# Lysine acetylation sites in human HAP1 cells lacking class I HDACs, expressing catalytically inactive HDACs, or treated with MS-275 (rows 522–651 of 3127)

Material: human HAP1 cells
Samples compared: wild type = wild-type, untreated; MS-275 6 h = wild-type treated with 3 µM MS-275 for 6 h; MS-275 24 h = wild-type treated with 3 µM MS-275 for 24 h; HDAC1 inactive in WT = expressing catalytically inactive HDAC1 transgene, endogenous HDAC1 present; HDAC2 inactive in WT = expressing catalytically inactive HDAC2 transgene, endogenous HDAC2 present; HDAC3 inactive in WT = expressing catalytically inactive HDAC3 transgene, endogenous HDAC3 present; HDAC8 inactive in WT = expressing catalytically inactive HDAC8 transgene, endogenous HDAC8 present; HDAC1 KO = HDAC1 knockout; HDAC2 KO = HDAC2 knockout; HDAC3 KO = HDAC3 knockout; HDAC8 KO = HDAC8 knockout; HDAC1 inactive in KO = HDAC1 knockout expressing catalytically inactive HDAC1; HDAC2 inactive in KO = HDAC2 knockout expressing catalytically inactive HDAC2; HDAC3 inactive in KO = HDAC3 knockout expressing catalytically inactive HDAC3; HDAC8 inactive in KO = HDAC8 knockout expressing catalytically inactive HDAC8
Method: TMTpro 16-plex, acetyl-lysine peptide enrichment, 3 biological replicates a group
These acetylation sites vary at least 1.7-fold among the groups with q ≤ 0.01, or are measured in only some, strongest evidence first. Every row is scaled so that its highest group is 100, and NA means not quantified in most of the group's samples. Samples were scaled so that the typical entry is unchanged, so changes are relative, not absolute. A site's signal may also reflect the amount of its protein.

gene,residue,accession,name,wild type,MS-275 6 h,MS-275 24 h,HDAC1 inactive in WT,HDAC2 inactive in WT,HDAC3 inactive in WT,HDAC8 inactive in WT,HDAC1 KO,HDAC2 KO,HDAC3 KO,HDAC8 KO,HDAC1 inactive in KO,HDAC2 inactive in KO,HDAC3 inactive in KO,HDAC8 inactive in KO
NES,K742,P48681,Nestin,44,47,55,54,43,61,52,57,49,79,57,53,55,100,62
MT2A,K51,P02795,Metallothionein-2,75,75,100,66,68,64,75,57,63,44,60,56,66,35,50
PSIP1,K6,O75475,PC4 and SFRS1-interacting protein,45,46,48,55,46,50,46,52,60,45,44,100,61,48,61
COPB1,K949,P53618,Coatomer subunit beta,65,55,60,48,47,91,40,57,33,99,59,38,61,100,67
SNX1,K237,Q13596,Sorting nexin-1,56,54,94,64,63,74,72,50,46,100,46,53,57,92,45
SRR,K221,Q9GZT4,Serine racemase,67,66,84,100,93,49,75,67,96,42,66,90,94,49,59
ZFP62,K223,Q8NB50,Zinc finger protein 62 homolog,53,44,46,75,71,85,52,41,55,98,35,69,92,100,52
ARID1A,K1808,O14497,AT-rich interactive domain-containing protein 1A,48,41,33,44,47,75,43,42,37,100,48,43,56,100,51
HSPA5,K516,P11021,Endoplasmic reticulum chaperone BiP,65,100,77,43,40,35,47,54,47,38,37,46,49,41,43
ZFHX4,K2885,Q86UP3,Zinc finger homeobox protein 4,54,89,100,95,87,65,56,48,48,31,47,87,96,38,60
MACROH2A2,K246,Q9P0M6,Core histone macro-H2A.2,52,56,54,75,83,63,60,57,83,96,44,78,88,100,63
ACAT1,K174,P24752,"Acetyl-CoA acetyltransferase, mitochondrial",80,69,89,100,77,78,87,53,70,54,70,78,83,74,35
AKAP12,K297,Q02952,A-kinase anchor protein 12,61,62,81,47,46,100,58,74,48,63,84,43,49,51,72
UBE2E3,K50,Q969T4,Ubiquitin-conjugating enzyme E2 E3,63,81,63,96,100,64,58,51,51,44,49,78,98,46,55
ZIC4,K202,Q8N9L1,Zinc finger protein ZIC 4,45,44,47,53,53,56,48,45,45,100,44,57,63,82,58
BIRC5,K129,O15392,Baculoviral IAP repeat-containing protein 5,55,43,46,47,45,55,40,42,28,89,39,38,50,100,51
KIAA1143,K117,Q96AT1,Uncharacterized protein KIAA1143,53,67,100,76,67,48,40,37,37,45,38,54,78,52,48
TLE4,K89,Q04727,Transducin-like enhancer protein 4,67,82,100,87,82,53,65,66,77,45,69,90,78,42,60
ZMIZ1,K843,Q9ULJ6,Zinc finger MIZ domain-containing protein 1,47,62,79,57,44,88,51,31,31,92,40,48,53,100,49
CISD1,K104,Q9NZ45,CDGSH iron-sulfur domain-containing protein 1,71,75,75,86,83,56,82,80,100,50,70,88,76,51,65
RNF138,K103,Q8WVD3,E3 ubiquitin-protein ligase RNF138,53,53,58,49,47,69,53,53,42,100,58,50,60,80,61
ZC3HAV1L,K185,Q96H79,Zinc finger CCCH-type antiviral protein 1-like,58,58,54,71,79,63,64,61,69,46,85,63,100,51,61
PYGL,K316,P06737,"Glycogen phosphorylase, liver form",82,78,97,100,99,62,85,70,96,48,60,71,59,53,63
MAML3,K480,Q96JK9,Mastermind-like protein 3,57,46,58,100,82,52,42,33,44,36,39,95,95,42,46
ZNF292,K2620,O60281,Zinc finger protein 292,49,68,45,61,54,73,39,35,34,92,28,60,61,100,48
COX7A2L,K65,O14548,"Cytochrome c oxidase subunit 7A2-like, mitochondrial",48,53,55,48,78,48,100,94,97,52,84,85,75,49,69
HSPA4L,K422,O95757,Heat shock 70 kDa protein 4L,77,81,100,87,95,70,83,77,86,46,79,84,83,48,81
FLNA,K1477,P21333,Filamin-A,57,57,57,55,53,58,58,98,86,65,100,85,62,62,87
PSPC1,K14,Q8WXF1,Paraspeckle component 1,46,70,100,53,51,50,41,43,48,53,40,53,62,59,50
VIM,K439,P08670,Vimentin,58,62,60,52,47,60,52,66,57,94,68,49,54,100,68
USP9X,K958,Q93008,Ubiquitin carboxyl-terminal hydrolase 9X,63,62,75,53,56,68,64,63,57,100,60,49,45,79,53
ICE1,K1218,Q9Y2F5,Little elongation complex subunit 1,49,46,31,40,38,62,37,49,41,87,47,43,56,100,60
GTSF1,K47,Q8WW33,Gametocyte-specific factor 1,78,78,86,98,100,66,59,66,89,60,59,93,96,58,53
BRIX1,K31,Q8TDN6,Ribosome biogenesis protein BRX1 homolog,39,39,46,33,35,47,34,37,36,100,34,27,35,43,43
STMN1,K128,P16949,Stathmin,94,84,69,100,90,52,72,62,69,38,57,70,91,40,71
PHAX,K332,Q9H814,Phosphorylated adapter RNA export protein,46,76,100,60,53,54,37,34,32,55,29,44,78,56,42
CLIC1,K13,O00299,Chloride intracellular channel protein 1,71,72,60,71,61,75,65,58,61,95,70,49,46,100,56
GPC4,K74,O75487,Glypican-4,73,80,71,60,49,92,57,82,65,100,63,74,45,70,71
MLLT10,K1059,P55197,Protein AF-10,43,39,26,33,31,65,32,42,30,92,45,38,51,100,50
NCL,K124,P19338,Nucleolin,44,58,100,55,52,66,38,35,33,60,34,56,73,72,44
ISG15,K35,P05161,Ubiquitin-like protein ISG15,47,47,49,51,45,52,66,45,50,85,46,51,51,100,51
TPM1,K248,P09493,Tropomyosin alpha-1 chain,75,72,75,52,49,90,81,89,54,72,100,62,73,59,91
LGALS1,K108,P09382,Galectin-1,46,46,54,48,51,47,48,62,41,100,57,47,40,97,53
PNP,K254,P00491,Purine nucleoside phosphorylase,85,97,100,87,73,64,85,66,70,43,64,67,68,53,63
CCT8,K539,P50990,T-complex protein 1 subunit theta,64,55,58,52,55,81,40,39,37,89,44,44,68,100,68
FLNA,K982,P21333,Filamin-A,58,54,57,52,49,55,59,96,80,62,100,81,59,58,77
VIM,K104,P08670,Vimentin,54,60,60,45,44,55,50,71,54,98,79,49,47,100,60
NQO1,K209,P15559,NAD(P)H dehydrogenase [quinone] 1,75,68,65,100,76,92,55,81,65,73,69,79,59,70,47
KIF11,K803,P52732,Kinesin-like protein KIF11,56,63,100,66,56,61,44,45,42,55,47,47,57,61,54
MRPL44,K278,Q9H9J2,Large ribosomal subunit protein mL44,60,63,59,46,70,44,84,93,90,47,100,90,64,43,70
GLI3,K1280,P10071,Transcriptional activator GLI3,63,76,58,56,49,94,37,49,33,83,43,41,59,100,75
HEBP1,K40,Q9NRV9,Heme-binding protein 1,66,72,100,76,74,44,61,54,65,40,72,62,54,43,54
FLNA,K1399,P21333,Filamin-A,55,54,54,57,51,68,59,89,78,83,100,85,68,75,89
DPYSL2,K480,Q16555,Dihydropyrimidinase-related protein 2,79,77,73,100,94,57,87,75,88,51,81,87,86,48,64
ACTN4,K323,O43707,Alpha-actinin-4,46,44,55,50,48,82,46,53,41,73,64,54,75,100,66
PFKM,K372,P08237,"ATP-dependent 6-phosphofructokinase, muscle type",90,87,87,95,98,79,100,91,97,55,96,77,91,48,85
IDH2,K272,P48735,"Isocitrate dehydrogenase [NADP], mitochondrial",50,53,54,65,81,38,100,49,79,40,48,79,55,40,38
SMARCC1,K806,Q92922,SWI/SNF complex subunit SMARCC1,41,37,33,48,43,67,53,37,35,100,42,45,52,99,56
DPPA4,K77,Q7L190,Developmental pluripotency-associated protein 4,49,50,40,57,61,43,39,66,77,83,57,82,100,87,64
TP53BP1,K1667,Q12888,TP53-binding protein 1,27,21,21,44,37,31,22,22,17,53,33,24,61,100,66
IGF2BP1,K280,Q9NZI8,Insulin-like growth factor 2 mRNA-binding protein 1,53,61,51,47,45,72,51,72,58,100,85,43,50,85,69
CYRIB,K207,Q9NUQ9,CYFIP-related Rac1 interactor B,57,48,62,62,60,74,68,46,57,42,43,100,71,48,53
LIN7A,K49,O14910,Protein lin-7 homolog A,80,78,86,72,87,74,72,67,77,49,60,80,100,48,65
COX6B1,K42,P14854,Cytochrome c oxidase subunit 6B1,72,72,68,66,85,49,80,85,94,45,83,100,78,52,85
ZNF512,K100,Q96ME7,Zinc finger protein 512,25,35,100,46,37,38,24,20,18,21,18,31,35,25,25
LRRC40,K363,Q9H9A6,Leucine-rich repeat-containing protein 40,91,88,84,100,93,80,93,93,90,52,99,73,65,53,82
FLNA,K2024,P21333,Filamin-A,50,54,55,43,36,44,47,100,99,51,96,71,45,41,79
RANBP2,K28,P49792,E3 SUMO-protein ligase RanBP2,58,46,50,46,48,91,45,50,36,100,49,47,61,100,56
FLNA,K569,P21333,Filamin-A,50,49,48,49,46,52,52,84,76,60,100,73,57,53,74
CAPZA1,K273,P52907,F-actin-capping protein subunit alpha-1,94,84,91,96,100,90,71,84,69,43,74,82,93,41,85
GIGYF2,K515,Q6Y7W6,GRB10-interacting GYF protein 2,58,57,57,56,45,80,46,50,37,100,45,35,59,93,54
GON7,K94,Q9BXV9,EKC/KEOPS complex subunit GON7,61,64,64,75,73,47,42,43,45,33,43,63,100,35,61
AMER1,K27,Q5JTC6,APC membrane recruitment protein 1,82,66,48,58,51,94,52,57,33,100,46,46,37,94,66
TMOD3,K172,Q9NYL9,Tropomodulin-3,74,66,56,54,49,84,45,46,29,86,48,33,66,100,66
ACSL4,K89,O60488,Long-chain-fatty-acid--CoA ligase 4,56,58,86,51,60,45,61,47,56,100,43,54,42,89,41
MT2A,K56,P02795,Metallothionein-2,78,78,100,74,61,69,74,60,55,40,60,56,55,34,44
VPS35,K515,Q96QK1,Vacuolar protein sorting-associated protein 35,78,77,72,85,86,67,85,80,100,52,84,79,80,48,69
AKAP8L,K349,Q9ULX6,A-kinase anchor protein 8-like,40,41,32,41,38,63,51,40,37,100,51,37,68,89,60
NOLC1,K76,Q14978,Nucleolar and coiled-body phosphoprotein 1,48,51,75,39,36,75,38,47,42,85,41,52,67,100,62
HSPA4L,K573,O95757,Heat shock 70 kDa protein 4L,71,79,100,70,79,53,65,64,70,42,66,69,63,44,60
ANP32E,K113,Q9BTT0,Acidic leucine-rich nuclear phosphoprotein 32 family member E,93,100,77,95,93,71,77,69,88,52,73,75,75,48,61
EIF4ENIF1,K758,Q9NRA8,Eukaryotic translation initiation factor 4E transporter,54,53,42,37,36,77,44,41,34,100,37,39,55,89,56
RPL22,K10,P35268,Large ribosomal subunit protein eL22,55,53,52,49,44,62,48,47,37,83,50,37,67,100,59
DTX3L,K253,Q8TDB6,E3 ubiquitin-protein ligase DTX3L,71,68,61,100,100,71,90,55,82,49,68,95,75,54,59
CPSF1,K420,Q10570,Cleavage and polyadenylation specificity factor subunit 1,52,70,98,47,43,80,36,58,59,83,45,59,59,100,77
ANLN,K475,Q9NQW6,Anillin,55,64,100,56,61,65,48,52,39,81,51,56,61,81,58
SMCHD1,K1872,A6NHR9,Structural maintenance of chromosomes flexible hinge domain-containing protein 1,52,50,79,71,71,80,49,43,38,94,51,76,97,100,65
TOP2B,K1490,Q02880,DNA topoisomerase 2-beta,40,59,100,62,45,53,41,33,36,43,33,56,67,53,47
PMS1,K163,P54277,PMS1 protein homolog 1,61,60,100,76,83,48,52,54,50,46,56,75,84,51,61
DAZAP1,K45,Q96EP5,DAZ-associated protein 1,52,59,52,45,38,80,38,52,48,92,40,50,56,100,64
RAB11FIP1,K1278,Q6WKZ4,Rab11 family-interacting protein 1,63,64,81,49,49,89,46,57,42,94,60,47,56,100,68
DTYMK,K59,P23919,Thymidylate kinase,84,85,77,95,85,60,84,85,100,52,80,75,64,45,66
DHX9,K596,Q08211,ATP-dependent RNA helicase A,48,48,44,59,46,67,49,51,54,72,49,100,54,66,69
SPECC1L,K39,Q69YQ0,Cytospin-A,61,55,60,54,47,72,45,45,30,85,49,39,66,100,65
CTNNA1,K186,P35221,Catenin alpha-1,62,59,54,49,47,70,48,62,47,97,62,45,71,100,66
CMBL,K36,Q96DG6,Carboxymethylenebutenolidase homolog,83,90,93,100,95,59,73,66,93,52,71,75,77,51,59
DPYSL5,K182,Q9BPU6,Dihydropyrimidinase-related protein 5,48,39,58,57,49,43,51,45,56,38,48,100,46,40,45
ZMYND8,K333,Q9ULU4,MYND-type zinc finger-containing chromatin reader ZMYND8,57,84,88,67,58,72,52,42,38,90,43,62,65,100,53
UBAP2L,K1071,Q14157,Ubiquitin-associated protein 2-like,53,51,51,52,45,71,41,45,35,77,45,38,58,100,51
NES,K543,P48681,Nestin,44,47,56,48,46,56,52,66,49,86,79,62,60,100,66
MLLT1,K327,Q03111,Protein ENL,46,58,100,73,72,47,45,38,38,33,39,77,79,46,51
SLC25A6,K49,P12236,ADP/ATP translocase 3,55,58,38,47,69,64,87,100,53,78,73,68,67,88,74
BCORL1,K768,Q5H9F3,BCL-6 corepressor-like protein 1,46,73,100,54,55,49,34,35,33,69,30,51,55,77,45
ADI1,K73,Q9BV57,Acireductone dioxygenase,91,100,69,70,64,55,84,72,100,57,72,54,47,52,72
TXNDC5,K118,Q8NBS9,Thioredoxin domain-containing protein 5,45,45,41,46,50,62,52,57,51,100,54,65,56,84,59
TXNRD1,K462,Q16881,"Thioredoxin reductase 1, cytoplasmic",77,71,100,66,66,62,62,56,53,47,50,54,57,60,53
LMNB1,K156,P20700,Lamin-B1,59,58,47,66,65,61,64,67,79,67,66,100,65,61,71
OLIG2,K69,Q13516,Oligodendrocyte transcription factor 2,41,49,100,54,50,46,36,41,35,43,56,52,83,39,74
FUNDC2,K68,Q9BWH2,FUN14 domain-containing protein 2,67,67,66,73,73,62,69,92,100,53,91,87,80,57,79
GPC3,K347,P51654,Glypican-3,65,72,68,54,46,95,61,83,58,76,100,68,57,62,77
CCNB1,K25,P14635,G2/mitotic-specific cyclin-B1,70,59,62,53,46,69,39,52,28,83,41,39,55,100,62
SMARCC1,K772,Q92922,SWI/SNF complex subunit SMARCC1,49,44,37,55,53,69,51,41,43,93,56,69,60,100,63
MACF1,K2145,Q9UPN3-2,"Microtubule-actin cross-linking factor 1, isoforms 1/2/3/4/5",42,44,59,53,54,56,45,57,44,100,56,57,60,89,56
PARP1,K518,P09874,Poly [ADP-ribose] polymerase 1,66,74,100,78,68,56,58,52,52,56,49,73,73,58,58
CTTN,K198,Q14247,Src substrate cortactin,68,61,53,50,47,68,60,51,37,96,49,44,59,100,67
CMBL,K118,Q96DG6,Carboxymethylenebutenolidase homolog,97,97,89,100,71,45,66,55,91,35,56,63,66,36,48
PSPC1,K519,Q8WXF1,Paraspeckle component 1,41,65,100,52,48,52,38,35,42,52,35,49,64,58,45
TBC1D4,K525,O60343,TBC1 domain family member 4,68,70,100,78,78,57,57,51,56,46,56,69,72,44,51
CALD1,K775,Q05682,Caldesmon,67,62,59,47,42,100,45,81,52,60,57,40,60,73,76
MLLT3,K254,P42568,Protein AF-9,46,37,93,73,73,46,48,38,35,41,65,79,100,50,59
SMARCC1,K354,Q92922,SWI/SNF complex subunit SMARCC1,47,82,100,71,47,76,38,39,33,94,39,68,80,97,54
GSTO1,K65,P78417,Glutathione S-transferase omega-1,82,86,78,97,91,55,88,79,100,51,68,82,66,46,71
TPM3,K71,P06753,Tropomyosin 3,65,69,63,48,48,70,96,92,64,48,100,59,59,43,78
PALM,K377,O75781,Paralemmin-1,45,55,49,69,64,35,100,67,81,39,63,75,60,33,51
SETD2,K1703,Q9BYW2,Histone-lysine N-methyltransferase SETD2,44,73,100,52,50,57,35,35,35,53,31,49,72,56,43
NUDT11,K133,Q96G61,Diphosphoinositol polyphosphate phosphohydrolase 3-beta,89,89,88,100,80,55,94,66,62,46,63,73,60,46,60
COTL1,K7,Q14019,Coactosin-like protein,56,59,100,78,87,49,53,39,47,79,49,52,68,78,42
CASP7,K66,P55210,Caspase-7,76,67,65,93,100,67,76,64,76,51,77,84,82,49,61
TET1,K48,Q8NFU7,Methylcytosine dioxygenase TET1,47,59,86,53,49,66,38,33,41,100,40,52,61,77,45
CENPV,K58,Q7Z7K6,Centromere protein V,47,46,48,55,51,71,49,48,51,60,44,100,44,61,68